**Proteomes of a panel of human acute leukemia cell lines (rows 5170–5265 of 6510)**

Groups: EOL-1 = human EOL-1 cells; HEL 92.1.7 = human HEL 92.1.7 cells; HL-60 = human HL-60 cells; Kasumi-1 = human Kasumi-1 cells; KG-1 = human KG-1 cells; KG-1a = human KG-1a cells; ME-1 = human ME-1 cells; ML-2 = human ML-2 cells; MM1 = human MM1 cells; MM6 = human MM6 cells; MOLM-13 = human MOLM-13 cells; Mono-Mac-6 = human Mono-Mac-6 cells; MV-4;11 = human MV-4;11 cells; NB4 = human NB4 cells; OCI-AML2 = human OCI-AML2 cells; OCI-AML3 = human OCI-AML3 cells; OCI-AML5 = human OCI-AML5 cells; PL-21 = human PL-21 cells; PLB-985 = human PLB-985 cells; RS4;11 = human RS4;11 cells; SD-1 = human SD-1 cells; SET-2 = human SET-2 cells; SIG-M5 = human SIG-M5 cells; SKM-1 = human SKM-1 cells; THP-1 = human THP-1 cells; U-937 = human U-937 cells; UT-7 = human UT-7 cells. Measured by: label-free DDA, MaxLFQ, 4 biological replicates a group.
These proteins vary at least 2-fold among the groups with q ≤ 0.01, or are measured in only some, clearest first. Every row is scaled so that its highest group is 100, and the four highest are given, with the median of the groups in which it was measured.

Dynactin subunit 3 (DCTN3) [O75935]: SD-1 (100), ML-2 (99), ME-1 (89), HEL 92.1.7 (83), median of 27 (57); Integrator complex subunit 14 (INTS14) [Q96SY0]: SET-2 (100), ML-2 (94), HEL 92.1.7 (93), NB4 (88), median of 27 (67); Ganglioside-induced differentiation-associated protein 2 (GDAP2) [Q9NXN4]: THP-1 (100), MOLM-13 (76), PLB-985 (76), U-937 (74), median of 25 (59); Splicing factor, arginine/serine-rich 19 (SCAF1) [Q9H7N4]: SET-2 (100), EOL-1 (91), Kasumi-1 (91), ML-2 (90), median of 27 (74); FYVE and coiled-coil domain-containing protein 1 (FYCO1) [Q9BQS8]: ME-1 (100), OCI-AML3 (85), HEL 92.1.7 (70), Mono-Mac-6 (65), median of 26 (46); Zinc finger protein 687 (ZNF687) [Q8N1G0]: HEL 92.1.7 (100), THP-1 (95), RS4;11 (83), Kasumi-1 (73), median of 27 (59); Kelch domain-containing protein 4 (KLHDC4) [Q8TBB5]: OCI-AML5 (100), Kasumi-1 (99), ML-2 (89), SD-1 (74), median of 26 (61); Exosome complex component RRP46 (EXOSC5) [Q9NQT4]: SKM-1 (100), OCI-AML5 (86), OCI-AML2 (78), SET-2 (76), median of 27 (60); Transcription factor JunB (JUNB) [P17275]: SD-1 (100), OCI-AML5 (95), MM6 (95), U-937 (92), median of 22 (60); Mitogen-activated protein kinase 8 (MAPK8/MAPK10) [P45983]: SKM-1 (100), RS4;11 (80), NB4 (69), UT-7 (67), median of 27 (59); E3 ubiquitin-protein ligase RNF138 (RNF138) [Q8WVD3]: KG-1a (100), HL-60 (81), U-937 (77), KG-1 (76), median of 24 (49); Fatty acid-binding protein, adipocyte (FABP4) [P15090]: MM1 (100), SIG-M5 (15), MM6 (14); N(6)-adenosine-methyltransferase non-catalytic subunit METTL14 (METTL14) [Q9HCE5]: ME-1 (100), MM1 (80), MV-4;11 (75), RS4;11 (73), median of 27 (61); Actin-related protein 5 (ACTR5) [Q9H9F9]: PL-21 (100), U-937 (94), MOLM-13 (85), OCI-AML2 (75), median of 27 (62); Small ribosomal subunit protein eS24 (RPS24) [P62847]: HEL 92.1.7 (100), SD-1 (88), OCI-AML5 (87), U-937 (76), median of 27 (60).
Nucleolus and neural progenitor protein (NEPRO) [Q6NW34]: Kasumi-1 (100), SD-1 (97), RS4;11 (95), KG-1 (94), median of 23 (57); Fragile X messenger ribonucleoprotein 1 (FMR1) [Q06787]: U-937 (100), HEL 92.1.7 (97), UT-7 (95), RS4;11 (93), median of 27 (70); Epididymis-specific alpha-mannosidase (MAN2B2) [Q9Y2E5]: U-937 (100), THP-1 (98), Mono-Mac-6 (92), PL-21 (86), median of 17 (60); Protein AAR2 homolog (AAR2) [Q9Y312]: RS4;11 (100), THP-1 (98), UT-7 (90), PL-21 (87), median of 27 (65); C-X-C chemokine receptor type 4 (CXCR4) [P61073]: OCI-AML3 (100), U-937 (100), SKM-1 (85), PL-21 (68), median of 14 (55); Pseudouridylate synthase TRUB2, mitochondrial (TRUB2) [O95900]: HL-60 (100), KG-1 (99), Kasumi-1 (86), NB4 (76), median of 25 (52); DNA repair protein RAD51 homolog 3 (RAD51C) [O43502]: HL-60 (100), THP-1 (95), RS4;11 (91), Mono-Mac-6 (87), median of 21 (62); Proton-coupled zinc antiporter SLC30A9, mitochondrial (SLC30A9) [Q6PML9]: HL-60 (100), MV-4;11 (77), ME-1 (72), MM1 (69), median of 22 (47); Immunoglobulin superfamily member 1 (IGSF1) [Q8N6C5]: OCI-AML2 (100), OCI-AML5 (19), KG-1 (14); Peroxisomal biogenesis factor 3 (PEX3) [P56589]: HL-60 (100), SIG-M5 (93), PL-21 (90), MM6 (87), median of 27 (63); Polyhomeotic-like protein 2 (PHC2) [Q8IXK0]: KG-1a (100), U-937 (95), RS4;11 (91), ME-1 (83), median of 27 (47); Protein YIPF6 (YIPF6) [Q96EC8]: MM6 (100), Mono-Mac-6 (90), U-937 (72), OCI-AML3 (70), median of 14 (51); ATP-dependent DNA helicase Q4 (RECQL4) [O94761]: HEL 92.1.7 (100), MOLM-13 (94), OCI-AML2 (87), SIG-M5 (79), median of 24 (54); Serine/threonine-protein phosphatase 2B catalytic subunit gamma isoform (PPP3CC) [P48454]: RS4;11 (100), SD-1 (82), MV-4;11 (63), MOLM-13 (58), median of 11 (45); Spermatogenesis-associated serine-rich protein 2 (SPATS2) [Q86XZ4]: SD-1 (100), SET-2 (95), HEL 92.1.7 (64), UT-7 (64), median of 15 (38).
Atypical kinase COQ8B, mitochondrial (COQ8B) [Q96D53]: SKM-1 (100), HEL 92.1.7 (73), OCI-AML2 (67), RS4;11 (55), median of 25 (39); tRNA-uridine aminocarboxypropyltransferase 1 (DTWD1) [Q8N5C7]: UT-7 (100), OCI-AML3 (85), U-937 (80), ME-1 (76), median of 19 (47); Lysine-specific demethylase 5B (KDM5B) [Q9UGL1]: OCI-AML2 (100), KG-1 (92), NB4 (83), UT-7 (82), median of 24 (53); HAUS augmin-like complex subunit 4 (HAUS4) [Q9H6D7]: ML-2 (100), HL-60 (93), MM1 (76), U-937 (70), median of 27 (57); Solute carrier family 35 member E1 (SLC35E1) [Q96K37]: UT-7 (100), SD-1 (98), KG-1a (79), HEL 92.1.7 (79), median of 25 (60); Serine/threonine-protein kinase SMG1 (SMG1) [Q96Q15]: RS4;11 (100), U-937 (85), ML-2 (79), KG-1 (78), median of 27 (61); Protein RUFY3 (RUFY3) [Q7L099]: KG-1a (100), MM1 (75), SKM-1 (31), Kasumi-1 (30), median of 12 (20); Zinc transporter ZIP3 (SLC39A3) [Q9BRY0]: KG-1a (100), U-937 (88), HL-60 (78), SKM-1 (72), median of 18 (55); Ubiquitin-conjugating enzyme E2 D1 (UBE2D1/UBE2D4) [P51668]: SD-1 (100), OCI-AML5 (85), KG-1a (65), KG-1 (64), median of 15 (50); Defensin alpha 4 (DEFA4) [P12838]: ML-2 (100), PL-21 (17); Glycosaminoglycan xylosylkinase (FAM20B) [O75063]: HL-60 (100), MOLM-13 (98), HEL 92.1.7 (91), ML-2 (84), median of 27 (58); Matrix-remodeling-associated protein 7 (MXRA7) [P84157]: KG-1a (100), OCI-AML5 (92), Mono-Mac-6 (82), ME-1 (79), median of 11 (67); Plasma membrane ascorbate-dependent reductase CYBRD1 (CYBRD1) [Q53TN4]: SET-2 (100), HEL 92.1.7 (60), ME-1 (59), HL-60 (52), median of 16 (41); MRG/MORF4L-binding protein (MRGBP) [Q9NV56]: OCI-AML2 (100), NB4 (98), PL-21 (96), OCI-AML3 (94), median of 25 (72); WD repeat-containing protein 7 (WDR7) [Q9Y4E6]: MM6 (100), Mono-Mac-6 (90), ML-2 (86), HL-60 (70), median of 27 (48).
Centrosomal protein of 135 kDa (CEP135) [Q66GS9]: HEL 92.1.7 (100), MM6 (91), Kasumi-1 (83), UT-7 (83), median of 24 (65); Phosphatidylinositol 4,5-bisphosphate 3-kinase catalytic subunit beta isoform (PIK3CB) [P42338]: ME-1 (100), OCI-AML3 (77), MM6 (75), OCI-AML2 (62), median of 26 (47); Zinc finger protein 592 (ZNF592) [Q92610]: HEL 92.1.7 (100), THP-1 (93), UT-7 (91), KG-1 (90), median of 27 (67); Autophagy-related protein 13 (ATG13) [O75143]: ML-2 (100), OCI-AML3 (84), EOL-1 (80), OCI-AML2 (78), median of 18 (47); Zinc transporter ZIP9 (SLC39A9) [Q9NUM3]: ML-2 (100), Mono-Mac-6 (85), THP-1 (60), MM1 (54), median of 21 (33); Di-N-acetylchitobiase (CTBS) [Q01459]: PL-21 (100), SET-2 (93), OCI-AML3 (93), ML-2 (77), median of 22 (50); Mitochondrial inner membrane protein Mpv17 (MPV17) [P39210]: ML-2 (100), SIG-M5 (79), HL-60 (78), Mono-Mac-6 (63), median of 23 (43); Glutathione hydrolase 7 (GGT7) [Q9UJ14]: MM1 (100), PL-21 (26), THP-1 (23), MV-4;11 (11); rRNA-processing protein FCF1 homolog (FCF1) [Q9Y324]: HEL 92.1.7 (100), Kasumi-1 (92), SIG-M5 (86), OCI-AML2 (73), median of 26 (57); Probable phospholipid-transporting ATPase IM (ATP8B4) [Q8TF62]: OCI-AML3 (100), MM1 (61), U-937 (59), OCI-AML2 (44), median of 12 (36); Importin-13 (IPO13) [O94829]: MM6 (100), U-937 (87), UT-7 (76), PL-21 (74), median of 27 (51); Ankyrin repeat and SAM domain-containing protein 1A (ANKS1A) [Q92625]: KG-1 (100), ME-1 (97), MOLM-13 (89), OCI-AML2 (86), median of 27 (65); Actin-binding protein WASF1 (WASF1) [Q92558]: RS4;11 (100), HEL 92.1.7 (97), EOL-1 (83), SET-2 (75), median of 20 (49); NADH dehydrogenase [ubiquinone] 1 beta subcomplex subunit 6 (NDUFB6) [O95139]: HL-60 (100), SIG-M5 (83), MV-4;11 (75), HEL 92.1.7 (71), median of 27 (47); E3 ubiquitin-protein ligase MARCHF5 (MARCHF5) [Q9NX47]: KG-1 (100), Kasumi-1 (98), SKM-1 (97), RS4;11 (95), median of 27 (67).
Nuclear respiratory factor 1 (NRF1) [Q16656]: HEL 92.1.7 (100), RS4;11 (69), SD-1 (59), ML-2 (55), median of 24 (41); Protein phosphatase 1 regulatory subunit 3G (PPP1R3G) [B7ZBB8]: MOLM-13 (100), MM1 (87), THP-1 (62), OCI-AML5 (60), median of 5 (62); Palmitoyltransferase ZDHHC20 (ZDHHC20) [Q5W0Z9]: HL-60 (100), HEL 92.1.7 (79), MM1 (77), ML-2 (66), median of 22 (46); Polycomb group RING finger protein 6 (PCGF6) [Q9BYE7]: HL-60 (100), PLB-985 (74), Kasumi-1 (66), UT-7 (62), median of 26 (43); Solute carrier family 67 member A1 (SLC67A1) [Q96BI1]: ML-2 (100), THP-1 (62), MM1 (60), Mono-Mac-6 (58), median of 12 (47); PHD finger-like domain-containing protein 5A (PHF5A) [Q7RTV0]: THP-1 (100), PL-21 (89), Kasumi-1 (86), KG-1 (83), median of 27 (65); Tight junction-associated protein 1 (TJAP1) [Q5JTD0]: HEL 92.1.7 (100), KG-1 (96), OCI-AML2 (89), THP-1 (89), median of 25 (63); DNA replication complex GINS protein PSF1 (GINS1) [Q14691]: RS4;11 (100), U-937 (86), PL-21 (78), KG-1a (75), median of 21 (51); Large ribosomal subunit protein bL34m (MRPL34) [Q9BQ48]: MV-4;11 (100), MOLM-13 (83), SKM-1 (83), SIG-M5 (81), median of 12 (64); CCR4-NOT transcription complex subunit 11 (CNOT11) [Q9UKZ1]: THP-1 (100), PLB-985 (91), HL-60 (85), EOL-1 (84), median of 27 (69); WD repeat-containing protein 89 (WDR89) [Q96FK6]: ME-1 (100), KG-1a (83), MV-4;11 (80), Kasumi-1 (76), median of 26 (58); Zinc finger protein GLI2 (GLI2) [P10070]: KG-1a (100), UT-7 (18), KG-1 (12), OCI-AML5 (11); E3 ubiquitin-protein ligase AMFR (AMFR) [Q9UKV5]: HEL 92.1.7 (100), UT-7 (81), SKM-1 (67), SET-2 (66), median of 26 (46); tRNA-splicing endonuclease subunit Sen34 (TSEN34) [Q9BSV6]: U-937 (100), KG-1 (79), RS4;11 (78), ME-1 (75), median of 27 (57); Integrator complex subunit 7 (INTS7) [Q9NVH2]: HL-60 (100), ML-2 (92), SKM-1 (84), MM6 (84), median of 27 (62).
Protein argonaute-3 (AGO3) [Q9H9G7]: UT-7 (100), SET-2 (83), MM6 (68), MM1 (67), median of 16 (40); Zinc finger protein 93 (ZNF93) [P35789]: SET-2 (100), RS4;11 (84), UT-7 (50), MV-4;11 (49), median of 9 (38); Armadillo-like helical domain-containing protein 3 (ARMH3) [Q5T2E6]: OCI-AML3 (100), SKM-1 (90), HEL 92.1.7 (89), U-937 (86), median of 27 (59); Migration and invasion enhancer 1 (MIEN1) [Q9BRT3]: PL-21 (100), KG-1a (94), MV-4;11 (92), NB4 (88), median of 26 (62); Integrin alpha-X (ITGAX) [P20702]: MOLM-13 (100), SKM-1 (100), ML-2 (55), MM1 (55), median of 8 (39); Endothelial protein C receptor (PROCR) [Q9UNN8]: SKM-1 (100), U-937 (62), Kasumi-1 (47), ME-1 (38), median of 7 (38); Protein FAM118B (FAM118B) [Q9BPY3]: HEL 92.1.7 (100), Kasumi-1 (69), KG-1a (62), NB4 (62), median of 23 (41); Transcription termination factor 3, mitochondrial (MTERF3) [Q96E29]: RS4;11 (100), EOL-1 (98), KG-1 (97), SD-1 (93), median of 23 (66); Guanidino acid hydrolase, mitochondrial (AGMAT) [Q9BSE5]: KG-1a (100), MOLM-13 (45), ME-1 (43), Kasumi-1 (42), median of 15 (30); 3-hydroxyanthranilate 3,4-dioxygenase (HAAO) [P46952]: SD-1 (100), ME-1 (35), MM1 (32), EOL-1 (23), median of 8 (20); Anaphase-promoting complex subunit 2 (ANAPC2) [Q9UJX6]: MM6 (100), MM1 (88), ML-2 (86), THP-1 (83), median of 27 (61); Polyamine deacetylase HDAC10 (HDAC10) [Q969S8]: ML-2 (100), MM1 (94), MOLM-13 (73), HL-60 (72), median of 14 (60); Cytoplasmic dynein 2 heavy chain 1 (DYNC2H1) [Q8NCM8]: SKM-1 (100), PL-21 (96), MM1 (73), SIG-M5 (66), median of 20 (51); Kinetochore-associated protein DSN1 homolog (DSN1) [Q9H410]: RS4;11 (100), HEL 92.1.7 (94), OCI-AML2 (81), OCI-AML3 (79), median of 27 (60); STING ER exit protein (STEEP1) [Q9H5V9]: U-937 (100), PL-21 (98), UT-7 (78), SIG-M5 (77), median of 27 (60).
Sentrin-specific protease 1 (SENP1) [Q9P0U3]: ML-2 (100), RS4;11 (74), HEL 92.1.7 (70), THP-1 (67), median of 27 (54); Reticulophagy regulator 2 (RETREG2) [Q8NC44]: Mono-Mac-6 (100), MM1 (81), HL-60 (79), MM6 (77), median of 24 (55); Caspase-10 (CASP10) [Q92851]: SET-2 (100), KG-1a (59), SKM-1 (51), MM6 (48), median of 25 (30); Mitochondrial fission regulator 2 (MTFR2) [Q6P444]: OCI-AML2 (100), EOL-1 (95), KG-1 (85), THP-1 (79), median of 23 (57); GPI ethanolamine phosphate transferase 1 (PIGN) [O95427]: HL-60 (100), ME-1 (59), PLB-985 (52), ML-2 (49), median of 18 (36); tRNA N6-adenosine threonylcarbamoyltransferase, mitochondrial (OSGEPL1) [Q9H4B0]: U-937 (100), OCI-AML3 (74), SIG-M5 (72), HL-60 (69), median of 21 (45).